Liver acyl-CoA levels in young adult male and female F344 rats across 1 to 8 weeks of treadmill endurance training

Six-month-old male and female Fischer 344 rats ran on a treadmill five days a week at about 70% of VO2max, with duration and intensity increased progressively. Livers were taken after 1, 2, 4 or 8 weeks of training, and from sedentary controls kept on a stationary treadmill on the same schedule. Acyl-CoAs are fatty acids and other acyl groups activated by coenzyme A, and they include intermediates of mitochondrial and peroxisomal beta-oxidation; they were measured by targeted LC-MS/MS. Sedentary controls were collected only alongside the 8-week training group.

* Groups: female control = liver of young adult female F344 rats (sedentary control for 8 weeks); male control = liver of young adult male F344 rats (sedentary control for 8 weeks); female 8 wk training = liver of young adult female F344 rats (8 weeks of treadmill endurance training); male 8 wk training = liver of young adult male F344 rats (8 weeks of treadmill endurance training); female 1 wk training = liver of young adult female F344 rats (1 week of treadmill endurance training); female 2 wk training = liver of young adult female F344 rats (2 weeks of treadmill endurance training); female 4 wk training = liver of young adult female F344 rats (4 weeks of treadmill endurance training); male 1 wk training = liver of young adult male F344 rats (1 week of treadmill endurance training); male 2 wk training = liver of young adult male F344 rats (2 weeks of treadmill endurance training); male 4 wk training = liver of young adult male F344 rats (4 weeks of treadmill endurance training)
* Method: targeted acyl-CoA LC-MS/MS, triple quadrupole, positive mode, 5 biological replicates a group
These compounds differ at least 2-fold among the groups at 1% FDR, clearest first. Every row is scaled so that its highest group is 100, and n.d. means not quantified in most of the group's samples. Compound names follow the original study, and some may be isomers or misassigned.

Molecule	female control	male control	female 8 wk training	male 8 wk training	female 1 wk training	female 2 wk training	female 4 wk training	male 1 wk training	male 2 wk training	male 4 wk training
Octanoyl-CoA	21	63	22	100	16	18	19	90	99	66
CoA 22:5	40	86	49	76	41	36	52	100	92	88
CoA 14:0;OH	81	30	79	60	60	79	100	36	45	30
CoA 15:1	81	48	75	51	70	77	100	58	64	45
Butyryl-CoA	78	69	100	78	39	51	51	28	35	62
Propionyl-CoA	94	54	49	58	64	100	49	42	38	39
3-Hydroxypropionyl-CoA	80	73	100	99	48	59	60	30	44	72
CoA 22:6	52	86	61	61	43	43	58	100	88	81
CoA 22:2	80	49	90	66	68	85	100	77	78	65
Crotonyl-CoA	80	63	100	69	38	44	68	36	39	63
CoA 22:1	79	49	99	79	87	100	95	84	84	76
CoA 22:4	47	84	48	56	55	54	60	100	96	68
CoA 18:2	51	100	46	79	45	49	60	86	81	57
Acetyl-CoA	81	75	94	100	46	49	71	69	55	81
CoA 14:1	87	52	51	54	79	100	80	54	75	40
CoA 16:0	56	70	57	71	49	46	55	100	85	70
CoA 18:0	100	56	46	56	71	87	60	64	59	50

Octanoyl-CoA separates the sexes sharply: every female group sits near a fifth of the highest level, and every male group is at about three-fifths or more. The very-long-chain polyunsaturated species CoA 22:4, 22:5 and 22:6 are also generally higher in males. Short-chain species such as butyryl-, crotonyl- and acetyl-CoA are lower in the 1- and 2-week training groups than in the 8-week and control groups; because the controls were collected only with the 8-week animals, this difference may reflect collection timing as much as training.